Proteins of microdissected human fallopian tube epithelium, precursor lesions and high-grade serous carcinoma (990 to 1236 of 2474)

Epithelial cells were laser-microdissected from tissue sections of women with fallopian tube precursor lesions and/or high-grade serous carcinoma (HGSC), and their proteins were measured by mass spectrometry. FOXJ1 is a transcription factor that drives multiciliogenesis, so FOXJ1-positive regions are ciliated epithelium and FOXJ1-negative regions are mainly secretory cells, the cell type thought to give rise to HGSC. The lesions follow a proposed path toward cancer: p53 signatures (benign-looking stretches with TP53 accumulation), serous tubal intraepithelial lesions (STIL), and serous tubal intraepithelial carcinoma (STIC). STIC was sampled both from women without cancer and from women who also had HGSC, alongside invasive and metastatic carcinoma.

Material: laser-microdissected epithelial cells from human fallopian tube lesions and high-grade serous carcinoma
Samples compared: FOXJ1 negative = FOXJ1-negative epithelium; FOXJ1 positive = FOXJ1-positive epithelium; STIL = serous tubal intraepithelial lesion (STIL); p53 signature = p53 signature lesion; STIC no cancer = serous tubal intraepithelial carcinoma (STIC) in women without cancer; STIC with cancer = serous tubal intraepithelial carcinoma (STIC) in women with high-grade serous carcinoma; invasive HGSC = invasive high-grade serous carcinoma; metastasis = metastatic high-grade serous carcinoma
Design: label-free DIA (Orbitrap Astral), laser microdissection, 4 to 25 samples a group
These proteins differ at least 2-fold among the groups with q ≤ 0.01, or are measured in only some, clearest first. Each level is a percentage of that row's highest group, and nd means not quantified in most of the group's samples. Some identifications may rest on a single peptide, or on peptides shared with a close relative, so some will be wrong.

symbol	name	FOXJ1 negative	FOXJ1 positive	STIL	p53 signature	STIC no cancer	STIC with cancer	invasive HGSC	metastasis
NT5C	5'(3')-deoxyribonucleotidase, cytosolic type	99	100	59	61	43	46	56	45
GCHFR	GTP cyclohydrolase 1 feedback regulatory protein	94	100	46	92	25	37	26	86
HIBADH	3-hydroxyisobutyrate dehydrogenase, mitochondrial	65	100	90	82	73	46	48	34
SSNA1	Microtubule nucleation factor SSNA1	51	100	42	37	31	34	35	53
TTC33	Tetratricopeptide repeat protein 33	39	100	38	47	49	30	51	35
ELMOD2	ELMO domain-containing protein 2	69	100	65	74	52	57	46	46
SEC24B	Protein transport protein Sec24B	68	100	59	77	57	63	48	46
PTPN2	Tyrosine-protein phosphatase non-receptor type 2	49	35	53	43	72	84	100	85
NUDT18	8-oxo-dGDP phosphatase NUDT18	57	100	45	59	45	40	71	38
GXYLT1	Glucoside xylosyltransferase 1	60	100	39	55	32	39	46	70
SNTB2	Beta-2-syntrophin	76	41	94	100	46	49	54	53
LTA4H	Leukotriene A-4 hydrolase	73	34	100	73	41	42	56	44
MSH6	DNA mismatch repair protein Msh6	42	43	55	59	68	100	85	75
CCDC13	Coiled-coil domain-containing protein 13	30	100	nd	nd	nd	nd	nd	nd
SPAG8	Sperm-associated antigen 8	39	100	nd	nd	nd	nd	nd	nd
SLC1A3	Excitatory amino acid transporter 1	15	18	14	9	nd	21	19	100
CEP20	Centrosomal protein 20	nd	100	nd	nd	nd	19	nd	nd
CDK5	Cyclin-dependent kinase 5	50	58	50	39	75	100	76	95
RNF123	E3 ubiquitin-protein ligase RNF123	70	100	54	50	58	52	68	39
MAK16	Protein MAK16 homolog	62	30	84	71	100	62	57	65
SORL1	Sortilin-related receptor	100	63	74	93	52	57	42	26
RBBP4	Histone-binding protein RBBP4	53	48	65	60	70	83	77	100
PIH1D2	PIH1 domain-containing protein 2	49	100	nd	nd	nd	nd	nd	nd
PREP	Prolyl endopeptidase	69	41	79	100	77	58	75	83
C1GALT1	Glycoprotein-N-acetylgalactosamine 3-beta-galactosyltransferase 1	76	100	nd	nd	nd	27	44	27
CREB1	Cyclic AMP-responsive element-binding protein 1	66	47	78	63	71	90	100	81
QDPR	Dihydropteridine reductase	62	41	92	88	100	75	72	31
KRI1	Protein KRI1 homolog	52	42	61	37	77	100	83	99
DNAH7	Dynein axonemal heavy chain 7	41	100	nd	31	nd	38	74	54
CP	Ceruloplasmin	38	30	58	24	31	84	100	70
RITA1	RBPJ-interacting and tubulin-associated protein 1	nd	100	nd	nd	nd	28	30	38
UBAC1	Ubiquitin-associated domain-containing protein 1	69	100	54	51	46	48	49	44
NKRF	NF-kappa-B-repressing factor	54	47	67	54	78	92	100	91
PSPH	Phosphoserine phosphatase	54	100	42	58	62	43	47	60
SMARCA2	SWI/SNF-related matrix-associated actin-dependent regulator of chromatin subfamily A member 2	100	98	87	85	68	47	42	42
NPM1	Nucleophosmin	71	42	87	55	84	100	89	99
UGP2	UTP--glucose-1-phosphate uridylyltransferase	56	100	73	71	57	44	52	49
TDRD7	Tudor domain-containing protein 7	65	100	33	48	67	43	49	43
COX7A2	Cytochrome c oxidase subunit 7A2, mitochondrial	78	100	68	86	61	35	35	28
SEC61A1	Protein transport protein Sec61 subunit alpha isoform 1	79	49	93	76	82	95	86	100
PPP2R2A	Serine/threonine-protein phosphatase 2A 55 kDa regulatory subunit B alpha isoform	89	90	96	100	69	38	53	28
HSF1	Heat shock factor protein 1	43	71	44	48	86	62	100	85
MMTAG2	Multiple myeloma tumor-associated protein 2	60	44	66	58	72	86	95	100
TST	Thiosulfate sulfurtransferase	100	81	56	59	42	42	50	24
LIMCH1	LIM and calponin homology domains-containing protein 1	80	100	53	55	72	51	32	72
CSRP1	Cysteine and glycine-rich protein 1	77	39	97	100	54	50	44	37
UBXN6	UBX domain-containing protein 6	84	68	85	100	62	39	39	39
HECTD3	E3 ubiquitin-protein ligase HECTD3	79	100	48	58	56	59	51	59
MIOS	GATOR2 complex protein MIOS	87	88	89	100	60	51	65	43
SEPTIN10	Septin-10	93	95	84	93	100	63	51	39
LRRC23	Leucine-rich repeat-containing protein 23	34	100	nd	nd	nd	nd	nd	nd
RBM19	Probable RNA-binding protein 19	47	35	51	45	58	79	82	100
RPIA	Ribose-5-phosphate isomerase	73	37	68	58	91	88	100	66
LAS1L	Ribosomal biogenesis protein LAS1L	65	46	81	58	91	90	100	84
NFIC	Nuclear factor 1 C-type	73	49	100	67	53	42	43	50
TP53BP1	TP53-binding protein 1	53	100	62	49	74	75	60	66
UBE2E2	Ubiquitin-conjugating enzyme E2 E2	57	39	69	69	100	91	93	96
PTER	N-acetyltaurine hydrolase	60	43	72	100	65	31	35	23
OXSR1	Serine/threonine-protein kinase OSR1	65	38	70	76	61	70	100	66
SUN2	SUN domain-containing protein 2	100	40	85	63	37	39	45	45
PITRM1	Presequence protease, mitochondrial	41	41	60	45	100	64	73	47
DCAKD	Dephospho-CoA kinase domain-containing protein	100	86	64	56	42	42	48	40
TRMT10C	tRNA methyltransferase 10 homolog C	49	48	73	62	80	82	100	67
TMEM43	Transmembrane protein 43	52	34	100	58	40	60	44	54
GNS	N-acetylglucosamine-6-sulfatase	53	100	36	51	50	56	65	79
ATG7	Ubiquitin-like modifier-activating enzyme ATG7	76	100	68	69	53	58	45	51
TATDN1	Deoxyribonuclease TATDN1	53	37	64	77	100	66	91	88
FKBP1A	Peptidyl-prolyl cis-trans isomerase FKBP1A	66	43	76	66	96	85	100	100
ODAD1	Outer dynein arm-docking complex subunit 1	36	100	nd	nd	nd	nd	nd	nd
CFAP157	Cilia- and flagella-associated protein 157	40	100	40	31	58	37	46	75
NAF1	H/ACA ribonucleoprotein complex non-core subunit NAF1	62	100	40	56	43	42	43	49
STUB1	E3 ubiquitin-protein ligase CHIP	78	100	89	95	61	60	32	48
DAW1	Dynein assembly factor with WD repeat domains 1	32	100	nd	nd	nd	nd	nd	nd
KIF3B	Kinesin-like protein KIF3B	56	100	46	47	43	53	49	45
PROSER3	Proline and serine-rich protein 3	nd	100	nd	nd	17	17	nd	40
GCLC	Glutamate--cysteine ligase catalytic subunit	77	57	40	100	22	19	19	20
CETN3	Centrin-3	53	100	nd	nd	nd	nd	nd	21
STK36	Serine/threonine-protein kinase 36	55	100	nd	nd	nd	nd	22	nd
PGM1	Phosphoglucomutase-1	32	22	21	30	56	31	55	100
MAP7D2	MAP7 domain-containing protein 2	nd	100	nd	nd	47	23	nd	nd
DNAJA1	DnaJ homolog subfamily A member 1	60	100	51	50	56	64	51	55
NKIRAS1	NF-kappa-B inhibitor-interacting Ras-like protein 1	64	100	43	nd	nd	35	28	51
ENPP4	Bis(5'-adenosyl)-triphosphatase ENPP4	49	100	36	36	53	56	41	54
TUBGCP6	Gamma-tubulin complex component 6	92	100	76	72	39	60	44	59
SGPL1	Sphingosine-1-phosphate lyase 1	53	45	66	60	84	86	89	100
ABHD6	Monoacylglycerol lipase ABHD6	48	100	43	nd	nd	nd	nd	nd
YWHAB	14-3-3 protein beta/alpha	68	49	80	81	88	87	84	100
ABCB10	ATP-binding cassette sub-family B member 10, mitochondrial	57	100	73	48	48	56	44	38
GMPPB	Mannose-1-phosphate guanylyltransferase catalytic subunit beta	81	100	54	60	47	48	46	43
NOL8	Nucleolar protein 8	56	37	78	48	71	80	100	69
POLR1E	DNA-directed RNA polymerase I subunit RPA49	44	30	75	73	82	74	100	100
FKBP15	FK506-binding protein 15	87	100	60	63	50	57	48	56
IDH3B	Isocitrate dehydrogenase [NAD] subunit beta, mitochondrial	60	100	45	45	48	55	58	41
SNX17	Sorting nexin-17	67	100	49	69	45	53	64	51
NUMA1	Nuclear mitotic apparatus protein 1	66	48	89	87	100	89	87	75
PDPR	Pyruvate dehydrogenase phosphatase regulatory subunit, mitochondrial	45	39	100	96	69	68	71	53
ZNF687	Zinc finger protein 687	57	46	70	53	92	74	86	100
NFKB1	Nuclear factor NF-kappa-B p105 subunit	100	59	97	93	54	64	46	36
CHMP2B	Charged multivesicular body protein 2b	69	100	57	54	54	43	49	37
CAND2	Cullin-associated NEDD8-dissociated protein 2	48	100	37	34	52	42	54	44
NOL9	Polynucleotide 5'-hydroxyl-kinase NOL9	69	47	82	54	82	88	100	88
TRMT1	tRNA (guanine(26)-N(2))-dimethyltransferase	47	34	65	35	92	97	87	100
ALDH3A1	Aldehyde dehydrogenase, dimeric NADP-preferring	67	92	54	100	12	43	27	11
G3BP1	Ras GTPase-activating protein-binding protein 1	61	49	67	58	66	99	97	100
ITGA6	Integrin alpha-6	61	36	37	100	43	21	34	24
RBM42	RNA-binding protein 42	48	59	47	40	64	62	100	83
WFS1	Wolframin	60	100	45	45	43	37	43	40
TSPAN3	Tetraspanin-3	63	100	39	87	27	40	38	29
THUMPD1	THUMP domain-containing protein 1	97	67	95	100	60	46	57	50
SQOR	Sulfide:quinone oxidoreductase, mitochondrial	67	100	51	71	54	42	21	25
KRT7	Keratin, type II cytoskeletal 7	79	19	100	68	36	63	66	74
ECHS1	Enoyl-CoA hydratase, mitochondrial	53	39	100	92	82	49	57	41
RFC2	Replication factor C subunit 2	58	42	71	62	77	92	90	100
EWSR1	RNA-binding protein EWS	70	100	60	62	63	49	66	59
PPIA	Peptidyl-prolyl cis-trans isomerase A	67	47	97	78	100	85	85	95
ATP8B1	Phospholipid-transporting ATPase IC	93	80	72	100	48	37	34	34
USP5	Ubiquitin carboxyl-terminal hydrolase 5	57	43	62	68	72	88	78	100
GSN	Gelsolin	85	38	69	100	86	41	66	40
ITPR3	Inositol 1,4,5-trisphosphate-gated calcium channel ITPR3	73	47	100	81	85	94	65	94
KNOP1	Lysine-rich nucleolar protein 1	46	nd	71	74	100	90	97	88
IL21	Interleukin-21	54	80	85	100	75	57	50	30
TMEM230	Transmembrane protein 230	44	35	52	55	67	59	100	73
COX7C	Cytochrome c oxidase subunit 7C, mitochondrial	68	95	100	96	70	36	30	40
NMNAT3	Nicotinamide/nicotinic acid mononucleotide adenylyltransferase 3	78	47	100	98	61	65	66	32
DNMT1	DNA (cytosine-5)-methyltransferase 1	48	80	43	48	78	99	68	100
ANKRD44	Serine/threonine-protein phosphatase 6 regulatory ankyrin repeat subunit B	55	100	45	36	70	46	45	44
PPP1R7	Protein phosphatase 1 regulatory subunit 7	87	46	91	92	100	51	84	72
DYNC1LI2	Cytoplasmic dynein 1 light intermediate chain 2	83	90	81	100	55	64	54	48
RBM38	RNA-binding protein 38	56	100	38	43	31	56	58	41
PDIA6	Protein disulfide-isomerase A6	44	31	46	52	42	70	57	100
G3BP2	Ras GTPase-activating protein-binding protein 2	67	100	48	60	57	59	54	52
ATP2A2	Sarcoplasmic/endoplasmic reticulum calcium ATPase 2	72	100	53	72	40	54	48	62
ALG11	GDP-Man:Man(3)GlcNAc(2)-PP-Dol alpha-1,2-mannosyltransferase	100	98	80	43	45	50	51	50
FAM81B	Protein FAM81B	36	100	nd	nd	nd	nd	nd	nd
NDRG3	Protein NDRG3	57	39	73	80	100	69	96	83
GNPNAT1	Glucosamine 6-phosphate N-acetyltransferase	51	30	56	67	100	63	82	74
NEIL1	Endonuclease 8-like 1	60	100	60	55	40	61	39	36
BCAT2	Branched-chain-amino-acid aminotransferase, mitochondrial	66	58	100	88	50	51	49	28
PABPC3	Polyadenylate-binding protein 3	nd	23	48	nd	39	65	71	100
UTP3	Something about silencing protein 10	63	38	71	41	73	69	100	77
ASMTL	Probable bifunctional dTTP/UTP pyrophosphatase/methyltransferase protein	93	52	92	100	67	41	43	33
ALDH18A1	Delta-1-pyrroline-5-carboxylate synthase	48	45	90	78	69	100	91	89
TRIM28	Transcription intermediary factor 1-beta	65	41	100	82	67	83	78	93
FXYD1	Phospholemman	90	66	100	93	72	39	27	11
SKIC2	Superkiller complex protein 2	97	83	90	100	63	60	47	53
ANKMY2	Ankyrin repeat and MYND domain-containing protein 2	77	100	47	72	41	55	50	37
VDAC3	Non-selective voltage-gated ion channel VDAC3	57	100	74	67	81	46	43	35
SSR4	Translocon-associated protein subunit delta	67	45	91	80	66	100	75	84
TRAPPC12	Trafficking protein particle complex subunit 12	81	100	53	69	51	62	49	56
RRP36	Ribosomal RNA processing protein 36 homolog	37	nd	49	nd	44	91	100	80
ARPC1A	Actin-related protein 2/3 complex subunit 1A	83	74	85	100	57	55	61	29
DHX16	Pre-mRNA-splicing factor ATP-dependent RNA helicase DHX16	55	80	49	57	73	85	75	100
CASK	Peripheral plasma membrane protein CASK	100	90	88	97	66	44	57	41
PRPS2	Ribose-phosphate pyrophosphokinase 2	98	100	88	89	44	43	46	46
CCHCR1	Coiled-coil alpha-helical rod protein 1	46	100	nd	nd	nd	30	nd	nd
IMPDH2	Inosine-5'-monophosphate dehydrogenase 2	54	38	91	51	60	81	100	71
ASPH	Aspartyl/asparaginyl beta-hydroxylase	71	40	100	76	54	68	73	67
EHHADH	Peroxisomal bifunctional enzyme	38	36	66	61	88	64	100	55
HNMT	Histamine N-methyltransferase	63	62	42	100	44	30	31	24
TFRC	Transferrin receptor protein 1	45	35	44	28	77	100	63	96
APIP	Methylthioribulose-1-phosphate dehydratase	72	100	78	73	72	35	46	55
GCDH	Glutaryl-CoA dehydrogenase, mitochondrial	40	36	68	62	62	78	100	56
MYO1C	Unconventional myosin-Ic	100	40	62	87	55	74	69	67
CFAP77	Cilia- and flagella-associated protein 77	32	100	nd	nd	nd	nd	nd	nd
MYEF2	Myelin expression factor 2	40	76	58	40	100	57	58	42
OSTF1	Osteoclast-stimulating factor 1	89	100	48	79	65	49	45	46
HYDIN	Hydrocephalus-inducing protein homolog	54	100	34	nd	38	nd	51	nd
PTBP2	Polypyrimidine tract-binding protein 2	28	27	23	25	60	45	100	75
UBE2I	SUMO-conjugating enzyme UBC9	77	46	100	90	87	81	87	100
FAM117B	Protein FAM117B	38	35	58	64	60	100	87	80
B3GAT3	Galactosylgalactosylxylosylprotein 3-beta-glucuronosyltransferase 3	69	100	56	50	50	56	39	79
SLC25A24	Mitochondrial adenyl nucleotide antiporter SLC25A24	55	85	93	100	79	66	51	35
WDR93	WD repeat-containing protein 93	47	100	nd	nd	nd	nd	nd	nd
CFAP90	Cilia- and flagella-associated protein 90	30	100	nd	nd	nd	nd	nd	nd
FLNC	Filamin-C	42	29	39	100	42	64	40	44
CAPN7	Calpain-7	69	100	52	71	52	60	47	39
JMJD7	Bifunctional peptidase and (3S)-lysyl hydroxylase JMJD7	73	100	50	35	34	41	45	42
SRGAP3	SLIT-ROBO Rho GTPase-activating protein 3	91	100	80	75	57	56	55	45
PLEKHA1	Pleckstrin homology domain-containing family A member 1	34	27	29	36	46	47	47	100
SLC25A40	Mitochondrial glutathione transporter SLC25A40	72	71	100	89	58	42	44	32
ACAT1	Acetyl-CoA acetyltransferase, mitochondrial	57	69	100	91	77	48	47	26
AHCYL1	S-adenosylhomocysteine hydrolase-like protein 1	95	96	86	100	79	62	60	44
SIK3	Serine/threonine-protein kinase SIK3	66	100	43	69	nd	53	39	60
RBP1	Retinol-binding protein 1	62	100	61	81	90	39	40	29
WDR24	GATOR2 complex protein WDR24	91	90	100	88	54	43	53	53
CHORDC1	Cysteine and histidine-rich domain-containing protein 1	44	100	nd	39	50	38	35	52
KLHL13	Kelch-like protein 13	55	100	41	54	53	56	40	42
RAPGEF1	Rap guanine nucleotide exchange factor 1	76	100	61	53	40	47	47	36
RPP25	Ribonuclease P protein subunit p25	44	nd	35	36	99	72	81	100
FERMT2	Fermitin family homolog 2	47	33	47	54	40	53	65	100
POC5	Centrosomal protein POC5	56	100	30	81	nd	50	nd	nd
AGRN	Agrin	56	30	49	56	44	48	100	62
MTAP	S-methyl-5'-thioadenosine phosphorylase	80	41	94	91	77	91	88	100
PTGFRN	Prostaglandin F2 receptor negative regulator	68	78	61	100	64	41	32	32
SPAG7	Sperm-associated antigen 7	87	100	59	76	54	50	51	49
H1-10	Histone H1.10	63	100	74	62	54	44	41	46
BSPRY	B box and SPRY domain-containing protein	62	100	64	65	64	55	36	21
WDR13	WD repeat-containing protein 13	66	100	60	69	61	53	52	45
HMGB2	High mobility group protein B2	45	100	48	62	65	80	75	68
CAPNS1	Calpain small subunit 1	91	76	80	100	51	53	43	38
ALG2	Alpha-1,3/1,6-mannosyltransferase ALG2	100	95	81	68	56	44	43	47
STAU1	Double-stranded RNA-binding protein Staufen homolog 1	59	100	48	60	79	68	68	79
NOP9	Nucleolar protein 9	49	46	62	53	64	92	100	78
RBM5	RNA-binding protein 5	63	100	67	49	62	62	73	55
TLE5	TLE family member 5	79	100	81	73	58	46	52	39
SUPV3L1	ATP-dependent RNA helicase SUPV3L1, mitochondrial	47	46	80	55	69	100	98	61
BST1	ADP-ribosyl cyclase/cyclic ADP-ribose hydrolase 2	46	32	14	nd	52	37	100	44
HP1BP3	Heterochromatin protein 1-binding protein 3	64	50	100	64	59	50	51	32
HDHD2	Haloacid dehalogenase-like hydrolase domain-containing protein 2	91	96	81	100	54	34	46	45
DDX54	ATP-dependent RNA helicase DDX54	91	45	100	67	98	76	79	96
AHNAK	Neuroblast differentiation-associated protein AHNAK	75	51	86	100	73	56	56	35
COTL1	Coactosin-like protein	59	29	50	56	42	53	48	100
WIZ	Protein Wiz	59	40	69	56	60	98	100	92
CCDC33	Coiled-coil domain-containing protein 33	39	100	nd	nd	nd	nd	nd	nd
DUSP22	Dual specificity protein phosphatase 22	52	100	27	43	33	48	41	44
TMLHE	Trimethyllysine dioxygenase, mitochondrial	54	42	100	91	39	45	36	29
DHPS	Deoxyhypusine synthase	46	90	35	41	60	64	75	100
IQCA1	Dynein regulatory complex protein 11	37	100	nd	nd	nd	nd	nd	33
MGLL	Monoglyceride lipase	45	100	nd	nd	nd	34	nd	37
YWHAH	14-3-3 protein eta	80	100	57	75	66	33	29	40
MYO6	Unconventional myosin-VI	73	100	38	67	76	63	38	62
DERL1	Derlin-1	55	48	56	52	92	77	93	100
PNPT1	Polyribonucleotide nucleotidyltransferase 1, mitochondrial	46	66	64	48	63	100	87	66
MAGT1	Dolichyl-diphosphooligosaccharide--protein glycosyltransferase subunit MAGT1	100	47	94	100	75	87	77	83
PTGR2	Prostaglandin reductase 2	78	100	69	64	57	32	60	38
RMDN3	Regulator of microtubule dynamics protein 3	63	100	60	55	47	51	53	55
CHCHD5	Coiled-coil-helix-coiled-coil-helix domain-containing protein 5	55	100	32	46	49	42	41	28
GPX8	Probable glutathione peroxidase 8	63	34	79	74	54	78	62	100
TJP2	Tight junction protein 2	77	100	54	58	59	52	41	33
PGM5	Phosphoglucomutase-like protein 5	73	100	33	69	98	36	36	23
NME6	Nucleoside diphosphate kinase 6	59	100	45	58	62	53	63	42
SPAG6	Sperm-associated antigen 6	30	100	17	40	51	52	24	22
BCO2	Carotenoid-cleaving dioxygenase, mitochondrial	38	100	nd	nd	nd	nd	nd	nd
PFN2	Profilin-2	67	100	51	63	73	44	65	48
NGLY1	Peptide-N(4)-(N-acetyl-beta-glucosaminyl)asparagine amidase	82	56	100	88	94	55	58	35
ETFDH	Electron transfer flavoprotein-ubiquinone oxidoreductase, mitochondrial	80	88	82	100	63	52	48	36
ZNF512	Zinc finger protein 512	64	42	90	65	65	74	100	67
SAP30BP	SAP30-binding protein	46	45	50	49	70	66	66	100
SYK	Tyrosine-protein kinase SYK	90	77	100	75	67	62	57	27
HARS2	Histidine--tRNA ligase, mitochondrial	50	100	53	59	47	50	59	48
PES1	Pescadillo homolog	66	47	76	62	78	97	100	100
CGGBP1	CGG triplet repeat-binding protein 1	78	44	74	62	69	63	100	86
HP	Haptoglobin	24	20	32	16	13	76	74	100
DNM1L	Dynamin-1-like protein	54	44	68	76	75	99	82	100
PLPP6	Polyisoprenoid diphosphate/phosphate phosphohydrolase PLPP6	45	21	75	68	75	83	60	100
THBS1	Thrombospondin-1	24	20	28	nd	23	39	34	100
PDK1	[Pyruvate dehydrogenase (acetyl-transferring)] kinase isozyme 1, mitochondrial	64	38	76	68	71	70	93	100